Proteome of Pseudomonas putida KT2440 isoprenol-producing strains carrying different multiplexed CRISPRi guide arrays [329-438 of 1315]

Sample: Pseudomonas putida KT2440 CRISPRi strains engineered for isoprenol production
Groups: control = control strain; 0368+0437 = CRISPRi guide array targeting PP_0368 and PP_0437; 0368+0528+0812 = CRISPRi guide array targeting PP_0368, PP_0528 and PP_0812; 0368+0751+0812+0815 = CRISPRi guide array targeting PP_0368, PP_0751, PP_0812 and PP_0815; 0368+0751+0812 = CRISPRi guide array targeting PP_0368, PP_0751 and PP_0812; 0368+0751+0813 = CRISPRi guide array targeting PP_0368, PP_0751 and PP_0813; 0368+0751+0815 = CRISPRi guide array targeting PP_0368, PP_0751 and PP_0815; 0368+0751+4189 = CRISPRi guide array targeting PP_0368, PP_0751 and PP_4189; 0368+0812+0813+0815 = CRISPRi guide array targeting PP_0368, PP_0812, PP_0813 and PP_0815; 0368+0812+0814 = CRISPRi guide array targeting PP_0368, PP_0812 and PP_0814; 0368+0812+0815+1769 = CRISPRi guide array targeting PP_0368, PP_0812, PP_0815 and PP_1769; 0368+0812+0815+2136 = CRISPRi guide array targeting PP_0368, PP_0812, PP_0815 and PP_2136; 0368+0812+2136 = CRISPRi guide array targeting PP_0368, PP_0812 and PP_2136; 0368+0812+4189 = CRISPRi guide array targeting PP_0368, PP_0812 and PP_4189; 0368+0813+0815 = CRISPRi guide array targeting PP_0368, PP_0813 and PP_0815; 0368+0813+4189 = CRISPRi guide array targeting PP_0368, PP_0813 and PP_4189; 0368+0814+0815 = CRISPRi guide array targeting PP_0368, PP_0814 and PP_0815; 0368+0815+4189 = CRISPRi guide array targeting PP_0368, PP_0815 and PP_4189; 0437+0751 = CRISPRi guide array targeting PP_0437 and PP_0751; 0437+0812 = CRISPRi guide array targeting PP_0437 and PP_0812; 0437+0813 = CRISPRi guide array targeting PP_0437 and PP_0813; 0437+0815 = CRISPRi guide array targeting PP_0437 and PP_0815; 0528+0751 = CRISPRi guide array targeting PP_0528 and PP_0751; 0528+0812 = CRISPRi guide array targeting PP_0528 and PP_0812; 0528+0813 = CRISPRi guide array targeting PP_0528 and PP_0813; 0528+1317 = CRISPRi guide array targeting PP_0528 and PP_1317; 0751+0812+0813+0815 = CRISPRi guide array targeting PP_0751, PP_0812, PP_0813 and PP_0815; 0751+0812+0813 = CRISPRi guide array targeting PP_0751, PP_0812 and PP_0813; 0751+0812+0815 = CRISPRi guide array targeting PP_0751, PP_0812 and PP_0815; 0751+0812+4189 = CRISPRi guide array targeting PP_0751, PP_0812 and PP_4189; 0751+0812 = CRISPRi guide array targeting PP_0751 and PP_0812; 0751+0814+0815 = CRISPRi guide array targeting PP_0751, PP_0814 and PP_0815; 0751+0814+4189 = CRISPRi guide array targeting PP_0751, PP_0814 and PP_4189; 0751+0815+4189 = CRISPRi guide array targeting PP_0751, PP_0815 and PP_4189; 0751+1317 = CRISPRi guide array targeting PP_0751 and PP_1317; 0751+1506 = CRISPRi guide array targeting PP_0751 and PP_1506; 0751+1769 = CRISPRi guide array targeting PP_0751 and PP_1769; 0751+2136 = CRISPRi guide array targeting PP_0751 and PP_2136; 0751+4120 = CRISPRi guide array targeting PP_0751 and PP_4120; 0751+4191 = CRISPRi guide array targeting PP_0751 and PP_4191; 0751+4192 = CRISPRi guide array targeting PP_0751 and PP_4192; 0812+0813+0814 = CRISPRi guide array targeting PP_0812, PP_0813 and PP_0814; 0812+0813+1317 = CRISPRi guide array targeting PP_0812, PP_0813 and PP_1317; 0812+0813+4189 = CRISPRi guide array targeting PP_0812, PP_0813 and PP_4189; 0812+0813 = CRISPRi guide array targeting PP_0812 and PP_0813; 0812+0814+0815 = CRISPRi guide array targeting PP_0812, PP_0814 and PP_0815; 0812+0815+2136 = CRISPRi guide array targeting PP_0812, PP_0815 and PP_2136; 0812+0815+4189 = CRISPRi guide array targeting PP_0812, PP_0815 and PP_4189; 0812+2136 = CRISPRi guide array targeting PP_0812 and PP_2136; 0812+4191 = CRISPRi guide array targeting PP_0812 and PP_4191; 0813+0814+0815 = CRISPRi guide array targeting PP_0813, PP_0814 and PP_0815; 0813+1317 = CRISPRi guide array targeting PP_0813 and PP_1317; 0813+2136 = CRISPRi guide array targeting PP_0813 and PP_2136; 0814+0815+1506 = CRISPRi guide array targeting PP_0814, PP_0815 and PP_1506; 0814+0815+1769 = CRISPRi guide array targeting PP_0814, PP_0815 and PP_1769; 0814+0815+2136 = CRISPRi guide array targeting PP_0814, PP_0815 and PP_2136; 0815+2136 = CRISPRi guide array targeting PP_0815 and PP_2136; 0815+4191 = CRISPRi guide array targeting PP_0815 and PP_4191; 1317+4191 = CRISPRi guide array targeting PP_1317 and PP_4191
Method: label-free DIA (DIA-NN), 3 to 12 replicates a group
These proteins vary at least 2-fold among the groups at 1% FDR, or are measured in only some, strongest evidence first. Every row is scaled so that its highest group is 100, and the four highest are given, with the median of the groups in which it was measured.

| gene | name | levels |
| --- | --- | --- |
| rpsI | Small ribosomal subunit protein uS9 | 0751+1317 (100), 0751+2136 (94), control (83), 0437+0751 (83), median of 59 (63) |
| flgL | Flagellar hook-associated protein FlgL | 0368+0813+4189 (100), 0812+0813+0814 (83), 0751+2136 (49), 0368+0814+0815 (48), median of 59 (22) |
| rplD | Large ribosomal subunit protein uL4 | 0368+0812+2136 (100), 0751+2136 (95), 0751+1317 (90), 0368+0813+4189 (89), median of 59 (63) |
| thiC | Phosphomethylpyrimidine synthase | 0814+0815+1506 (100), 0751+2136 (95), 0751+1506 (94), 0812+4191 (89), median of 58 (62) |
| fnrA | DNA-binding transcriptional dual regulator | 0528+0751 (100), 0815+4191 (94), 0751+1769 (94), 0751+1317 (93), median of 59 (71) |
| yhdW | Amino-acid ABC transporter-binding protein YhdW | 0528+0813 (100), 0528+0751 (92), 0751+4120 (88), 0528+1317 (87), median of 59 (72) |
| bioF | 8-amino-7-oxononanoate synthase | 0437+0815 (100), 0437+0812 (94), 0437+0813 (66), 0368+0437 (43), median of 23 (9) |
| tig | Trigger factor | 0751+1317 (100), 0437+0751 (97), 0368+0812+2136 (94), 0751+2136 (94), median of 59 (73) |
| rplK | Large ribosomal subunit protein uL11 | 0368+0812+2136 (100), 0368+0812+4189 (99), 0751+1317 (93), 0812+2136 (92), median of 59 (65) |
| fadBA | 3-hydroxyacyl-CoA dehydrogenase type-2 | 0751+1506 (100), 0751+0812+0813 (90), 0528+0812 (70), 0528+1317 (62), median of 56 (35) |
| tolC | Agglutination protein | 0814+0815+1506 (100), 0751+4192 (98), 0812+0814+0815 (92), 0815+2136 (89), median of 59 (65) |
| PP_5007 | Polyhydroxyalkanoate granule-associated protein GA2 | 0437+0813 (100), 0751+0812+0815 (98), 0812+0815+2136 (92), 0815+2136 (83), median of 59 (61) |
| PP_2094 | Nitrate-binding protein NasS | 0368+0814+0815 (100), 0437+0815 (97), 0368+0751+0812 (93), 0812+0814+0815 (92), median of 59 (72) |
| rpsK | Small ribosomal subunit protein uS11 | 0751+1317 (100), 0751+2136 (96), 0751+1769 (90), 0437+0751 (89), median of 59 (62) |
| prpF | Aconitate isomerase | 0528+0751 (100), 0751+0812+0813 (98), 0814+0815+1769 (97), control (94), median of 59 (64) |
| trpB | Tryptophan synthase beta chain | 0751+2136 (100), 0751+1317 (99), 0751+1769 (98), control (93), median of 59 (72) |
| oprE | Outer-membrane porin E | 0368+0437 (100), 0368+0812+2136 (87), 0812+0815+2136 (87), 0751+0812+0815 (78), median of 59 (68) |
| rplP | Large ribosomal subunit protein uL16 | 0751+1506 (100), 0751+1317 (98), 0368+0812+2136 (96), 0812+4191 (96), median of 59 (65) |
| PP_0396 | UPF0229 protein PP_0396 | 0528+1317 (100), 0812+0814+0815 (98), 0812+0815+4189 (97), 0813+0814+0815 (94), median of 59 (79) |
| rplN | Large ribosomal subunit protein uL14 | 0368+0812+2136 (100), 0368+0813+4189 (86), 0751+2136 (85), 0751+1317 (81), median of 59 (62) |
| rhlE | ATP-dependent RNA helicase RhlE | 0751+2136 (100), 0751+1317 (100), control (89), 0751+0812+0813 (84), median of 59 (58) |
| davT | 5-aminovalerate aminotransferase DavT | 0368+0751+4189 (100), 0751+4191 (84), 1317+4191 (81), 0751+1506 (78), median of 59 (52) |
| PP_5488 | Uncharacterized protein | 0812+0814+0815 (100), 0368+0813+4189 (91), 0815+4191 (89), 0812+4191 (87), median of 54 (9) |
| yhgF | Transcriptional accessory protein | 0437+0751 (100), 0751+2136 (96), 0528+0812 (95), 0814+0815+2136 (95), median of 59 (55) |
| ftsZ | Cell division protein FtsZ | 0368+0751+4189 (100), 0751+4192 (100), 0751+0812+0813 (97), 0368+0812+0815+2136 (96), median of 59 (73) |
| gcd | Quinoprotein glucose dehydrogenase | 0813+0814+0815 (100), 0812+0814+0815 (96), 0814+0815+1506 (96), 0528+1317 (85), median of 59 (58) |
| pyrF | Orotidine 5'-phosphate decarboxylase | 0368+0751+4189 (100), 0812+4191 (94), 0751+1769 (86), 0751+4120 (86), median of 59 (66) |
| PP_1399 | Heme utilization protein | control (100), 0751+1769 (12), 0751+1317 (1) |
| ycaC-I | Hydrolase | 0813+0814+0815 (100), 0368+0813+0815 (83), 0815+2136 (83), 0368+0751+0815 (82), median of 43 (37) |
| PP_3441 | BioF2-like acetyltransferase domain-containing protein | 0814+0815+1506 (100), 0812+0814+0815 (62), 0813+0814+0815 (59), 0368+0815+4189 (51), median of 59 (29) |
| rplI | Large ribosomal subunit protein bL9 | 0751+1317 (100), 0751+2136 (98), 0751+1769 (92), 0368+0813+4189 (89), median of 59 (62) |
| hupA | DNA-binding protein HU-alpha | 0528+0812 (100), 0368+0812+2136 (94), 0814+0815+2136 (94), 0812+0813+0814 (92), median of 59 (40) |
| rplF | Large ribosomal subunit protein uL6 | 0368+0812+2136 (100), 0751+2136 (97), 0751+1317 (96), 0751+1506 (92), median of 59 (68) |
| PP_3100 | Type VI secretion protein | 0368+0751+4189 (100), 0751+1769 (79), 0368+0813+0815 (70), 0437+0815 (64), median of 57 (35) |
| rpsQ | Small ribosomal subunit protein uS17 | 0751+1317 (100), 0751+2136 (99), 0751+1506 (92), control (91), median of 59 (64) |
| rplR | Large ribosomal subunit protein uL18 | 0751+1317 (100), 0368+0812+2136 (99), 0751+2136 (96), 0751+1769 (93), median of 59 (68) |
| rpsL | Small ribosomal subunit protein uS12 | 0751+1317 (100), 0751+2136 (99), 0751+4191 (97), 0812+4191 (95), median of 59 (64) |
| PP_4785 | Sel1 repeat family protein | 0368+0814+0815 (100), 0812+0813+0814 (97), 0368+0751+0812 (63), 0368+0751+0813 (58), median of 52 (21) |
| rplO | Large ribosomal subunit protein uL15 | 0751+1317 (100), 0368+0812+2136 (97), 0751+2136 (97), 0751+1506 (95), median of 59 (67) |
| gltB | L-glutamate synthase(NADPH) alpha subunit | 0751+1506 (100), 0815+4191 (90), control (85), 0751+2136 (84), median of 59 (61) |
| ilvH | Acetolactate synthase small subunit | 0815+4191 (100), 0814+0815+1769 (92), 0814+0815+1506 (92), 0368+0437 (90), median of 59 (62) |
| PP_3384 | Gluconate 2-dehydrogenase gamma subunit | 0814+0815+1506 (100), 0437+0812 (56), 0812+4191 (56), 0368+0814+0815 (55), median of 59 (40) |
| ilvI | Acetolactate synthase | 0815+4191 (100), 0368+0437 (92), 0437+0751 (90), 0751+1317 (88), median of 59 (57) |
| PP_5156 | DUF4399 domain-containing protein | 0437+0813 (100), 0437+0812 (93), 0814+0815+1506 (87), 0437+0815 (79), median of 59 (56) |
| cheZ | Protein phosphatase CheZ | 0368+0751+0813 (100), 0751+0814+4189 (84), 0368+0813+4189 (77), 0812+0813+4189 (76), median of 59 (29) |
| rplC | Large ribosomal subunit protein uL3 | 0751+1317 (100), 0751+1506 (98), 0368+0812+2136 (95), 0751+2136 (95), median of 59 (66) |
| PP_4770 | DUF2076 domain-containing protein | 0368+0751+4189 (100), 0751+4191 (96), 0751+4192 (87), 1317+4191 (78), median of 59 (51) |
| dppA-III | Dipeptide ABC transporter-periplasmic binding protein | 0528+0813 (100), 0528+1317 (98), 0813+1317 (89), 0812+0813 (87), median of 59 (73) |
| iscU | Iron-sulfur cluster assembly scaffold protein IscU | 0437+0751 (100), 0751+1317 (84), 0751+2136 (78), 0751+1506 (71), median of 59 (50) |
| PP_3904 | Transcriptional regulator | 0528+0813 (100), 0814+0815+1506 (79), 0813+0814+0815 (78), 0368+0812+0813+0815 (77), median of 59 (55) |
| pgm | Phosphoglucomutase | 0814+0815+1506 (100), 0815+4191 (68), 0812+4191 (66), 0368+0528+0812 (64), median of 59 (41) |
| gltA | Citrate synthase | 0437+0751 (100), 0437+0813 (92), 0751+1506 (88), 0368+0437 (86), median of 59 (64) |
| trpC | Indole-3-glycerol phosphate synthase | 0751+1769 (100), 0437+0812 (98), 0814+0815+1769 (96), 0437+0813 (94), median of 59 (71) |
| PP_3765 | H-NS family protein MvaT | 0751+0812+0815 (100), 0751+4191 (80), 1317+4191 (79), 0437+0813 (78), median of 59 (59) |
| iscS | Cysteine desulfurase IscS | 0437+0751 (100), 0751+1317 (97), 0368+0751+4189 (97), 0751+1506 (96), median of 59 (68) |
| nrdA | Ribonucleoside-diphosphate reductase | 0751+2136 (100), 0815+4191 (100), 0812+4191 (96), 0751+1317 (95), median of 59 (67) |
| spuB | Glutamylpolyamine synthetase | 0528+0751 (100), 0528+1317 (96), 1317+4191 (93), 0751+1769 (92), median of 59 (61) |
| mdtA | Multidrug efflux transport system-putative membrane fusion protein | 0814+0815+1506 (100), 0368+0528+0812 (74), 0815+4191 (73), 0812+4191 (69), median of 59 (23) |
| fpr-I | ferredoxin--NADP(+) reductase | 0751+2136 (100), 0751+1317 (98), 0528+1317 (97), 0528+0813 (94), median of 59 (71) |
| rplS | Large ribosomal subunit protein bL19 | 0751+1317 (100), 0751+2136 (97), 0437+0751 (96), 0368+0812+2136 (94), median of 59 (64) |
| PP_4704 | DUF748 domain-containing protein | 0813+0814+0815 (100), 0528+1317 (98), 0368+0815+4189 (97), 0751+0812+0813 (93), median of 59 (64) |
| rpsT | Small ribosomal subunit protein bS20 | 0751+1506 (100), 0813+2136 (100), 0751+2136 (99), 0368+0528+0812 (99), median of 59 (67) |
| PP_1686 | Glutathione peroxidase | 0751+0812+0813 (100), 0368+0813+0815 (91), 0368+0814+0815 (90), 0368+0812+0813+0815 (88), median of 54 (52) |
| rpmB | Large ribosomal subunit protein bL28 | 0368+0812+2136 (100), 0751+1317 (92), 0368+0813+4189 (91), 0751+2136 (90), median of 59 (66) |
| rplT | Large ribosomal subunit protein bL20 | 0751+1506 (100), 0368+0813+4189 (99), 0815+4191 (98), 0751+2136 (93), median of 59 (65) |
| PP_4888 | Methyl-accepting chemotaxis transducer | 0813+2136 (100), 0812+2136 (94), 0368+0815+4189 (88), 0812+0815+2136 (87), median of 59 (63) |
| PP_3901 | DUF1654 domain-containing protein | 0751+4120 (100), 0528+1317 (84), 0528+0751 (67), 0751+0814+4189 (53), median of 54 (31) |
| rpsN | Small ribosomal subunit protein uS14 | 0751+1317 (100), 0751+1506 (95), 0751+2136 (94), control (89), median of 59 (64) |
| leuA | 2-isopropylmalate synthase | 0815+4191 (100), 0814+0815+1506 (99), 0368+0528+0812 (99), 0812+4191 (94), median of 59 (73) |
| rplU | Large ribosomal subunit protein bL21 | 0751+1317 (100), 0368+0812+2136 (99), 0751+1506 (94), 0368+0813+4189 (94), median of 59 (71) |
| yehX | Quaternary amine transport ATP-binding protein | 0368+0751+0813 (100), 0368+0751+0812 (88), 0812+4191 (87), 0751+1506 (85), median of 59 (60) |
| rplA | Large ribosomal subunit protein uL1 | 0751+2136 (100), 0368+0812+2136 (99), 0751+1317 (99), 0751+1769 (91), median of 59 (66) |
| PP_0897 | Fumarate hydratase class I | 0751+4192 (100), 0751+4191 (92), 0368+0528+0812 (86), 0751+0812 (85), median of 59 (67) |
| PP_2182 | ProQ/FinO domain-containing protein | 0751+2136 (100), 0751+1317 (84), 0368+0812+2136 (75), control (68), median of 56 (30) |
| regA | Photosynthetic apparatus regulatory protein RegA | 0368+0528+0812 (100), 0528+0812 (97), 0751+0812 (92), 0368+0751+0812+0815 (89), median of 59 (67) |
| PP_0742 | Renalase | 0814+0815+1506 (100), 0813+0814+0815 (83), 0812+0814+0815 (81), 0812+0815+4189 (80), median of 59 (47) |
| PP_0541 | Acetyltransferase, GNAT family | 0368+0751+4189 (100), 0812+0813+0814 (86), 0751+0814+4189 (79), 0751+4191 (75), median of 59 (42) |
| cadA-III | Cadmium translocating P-type ATPase | 0813+0814+0815 (100), 0368+0751+0815 (80), 0528+1317 (77), 0368+0437 (75), median of 59 (60) |
| rplM | Large ribosomal subunit protein uL13 | 0751+1317 (100), 0368+0812+2136 (96), 0751+2136 (94), 0437+0751 (94), median of 59 (64) |
| purB | Adenylosuccinate lyase | 0368+0813+4189 (100), 0751+1506 (91), 0751+0814+4189 (89), 0368+0751+4189 (89), median of 59 (71) |
| PP_3558 | Amino acid transporter, periplasmic amino acid-binding protein | 0814+0815+1506 (100), 0368+0813+0815 (58), 0815+2136 (54), 0437+0812 (46), median of 55 (20) |
| rpsM | Small ribosomal subunit protein uS13 | 0751+2136 (100), 0751+1317 (99), 0751+1769 (94), 0751+1506 (91), median of 59 (66) |
| PP_2105 | DUF883 domain-containing protein | 0812+0814+0815 (100), 0814+0815+1506 (100), 0815+2136 (95), 0813+0814+0815 (95), median of 59 (62) |
| fadD-I | Long-chain-fatty-acid--CoA ligase | 0812+0813+0814 (100), 0368+0813+4189 (99), 0368+0751+0813 (98), 0751+0814+4189 (96), median of 59 (40) |
| PP_3612 | TonB-dependent receptor | 0813+1317 (100), 0812+0813+1317 (30), 0812+0813+0814 (27), 0368+0812+4189 (26), median of 22 (8) |
| ydfG | 3-hydroxy acid dehydrogenase, NADP-dependent / malonic semialdehyde reductase | 0812+0814+0815 (100), 0751+0812+0815 (99), 0437+0813 (90), 0814+0815+1506 (89), median of 59 (56) |
| PP_3155 | Outer membrane ferric siderophore receptor | 0813+1317 (100), 0812+0813+0814 (92), 0528+0751 (86), 0812+0813+1317 (79), median of 54 (34) |
| PP_5160 | DUF2059 domain-containing protein | 0812+0813 (100), 0528+0751 (96), 0814+0815+1769 (93), 0751+0812 (93), median of 59 (67) |
| rpsP | Small ribosomal subunit protein bS16 | 0751+1769 (100), 0751+2136 (95), 0751+1506 (94), 0751+1317 (90), median of 59 (64) |
| PP_3140 | Glycosyl transferase, group 2 family protein | 0437+0751 (100), 0368+0751+0815 (96), 0751+0812+0813 (94), 0368+0814+0815 (86), median of 59 (62) |
| PP_2688 | Circularly permuted ATP-grasp type 2 domain-containing protein | 0437+0751 (100), 0751+4120 (85), 0437+0813 (83), 0815+4191 (81), median of 59 (56) |
| PP_2687 | DUF403 domain-containing protein | 0528+1317 (100), 0528+0751 (99), 0751+4120 (89), 0815+4191 (85), median of 59 (67) |
| folC | Dihydrofolate synthase/folylpolyglutamate synthase | 0437+0812 (100), 0368+0751+4189 (98), 0528+0812 (95), 0812+0813+0814 (92), median of 58 (58) |
| prpD | 2-methylcitrate dehydratase | 0368+0751+0815 (100), 0751+0812+0813 (91), 0812+0813+0814 (87), 0528+1317 (83), median of 58 (40) |
| nudJ | Phosphatase NudJ | 0368+0751+0813 (100), 0368+0751+4189 (95), 0751+0814+4189 (80), 0368+0751+0812 (79), median of 59 (39) |
| glpD | Glycerol-3-phosphate dehydrogenase | 0812+0814+0815 (100), 0812+0815+2136 (87), 0368+0812+0815+2136 (82), 0368+0751+0812+0815 (80), median of 49 (53) |
| bioH | Pimeloyl-[acp] methyl ester esterase | 0437+0815 (100), 0437+0812 (85), 0437+0813 (76), 0437+0751 (70), median of 48 (17) |
| rpmC | Large ribosomal subunit protein uL29 | 0751+1317 (100), 0751+4120 (93), 0437+0751 (92), 0751+1769 (90), median of 59 (57) |
| holB | DNA polymerase III subunit delta' | 0751+1506 (100), 0815+4191 (94), 0368+0751+0815 (89), 0368+0813+0815 (84), median of 37 (47) |
| nuoF | NADH-quinone oxidoreductase subunit F | 0814+0815+1769 (100), 0751+1317 (98), 0368+0812+0815+1769 (97), 0751+1506 (97), median of 59 (73) |
| PP_3130 | Uncharacterized protein | 0814+0815+1769 (100), 0813+0814+0815 (88), 0812+0815+4189 (88), 0528+1317 (84), median of 45 (40) |
| PP_3248 | Dyp-type peroxidase family protein | 0368+0812+0815+2136 (100), 0751+1317 (97), 0368+0812+4189 (95), 0812+0815+2136 (95), median of 59 (60) |
| yejF | Microcin C transporter-ATP binding subunit | 0368+0813+0815 (100), 0814+0815+1506 (94), 0813+0814+0815 (88), 0368+0751+0815 (88), median of 57 (40) |
| rplE | Large ribosomal subunit protein uL5 | 0751+1317 (100), 0751+2136 (97), 0368+0812+4189 (91), control (90), median of 59 (66) |
| PP_3092 | Type IV / VI secretion system DotU domain-containing protein | 0368+0813+0815 (100), 0813+0814+0815 (99), 0751+4192 (98), 0528+0812 (95), median of 43 (38) |
| PP_4115 | Uncharacterized protein | 0751+0812 (100), 0528+0813 (68), 0528+0751 (67), 0751+0812+0815 (66), median of 59 (37) |
| rpsA | 30S ribosomal protein S1 | 0751+1317 (100), 0751+1769 (94), control (91), 0751+2136 (91), median of 59 (69) |
| PP_5395 | N(4)-bis(aminopropyl)spermidine synthase C-terminal domain-containing protein | 0368+0751+0815 (100), 0813+0814+0815 (98), 0815+2136 (97), 0814+0815+1506 (96), median of 59 (73) |
| ilvC | Ketol-acid reductoisomerase (NADP(+)) | 0751+1317 (100), 0815+4191 (99), 0751+1769 (92), 0751+2136 (89), median of 59 (60) |
| petB | Cytochrome b | 0751+0812+0815 (100), 0812+0814+0815 (91), 0812+0815+4189 (76), 0813+0814+0815 (72), median of 55 (51) |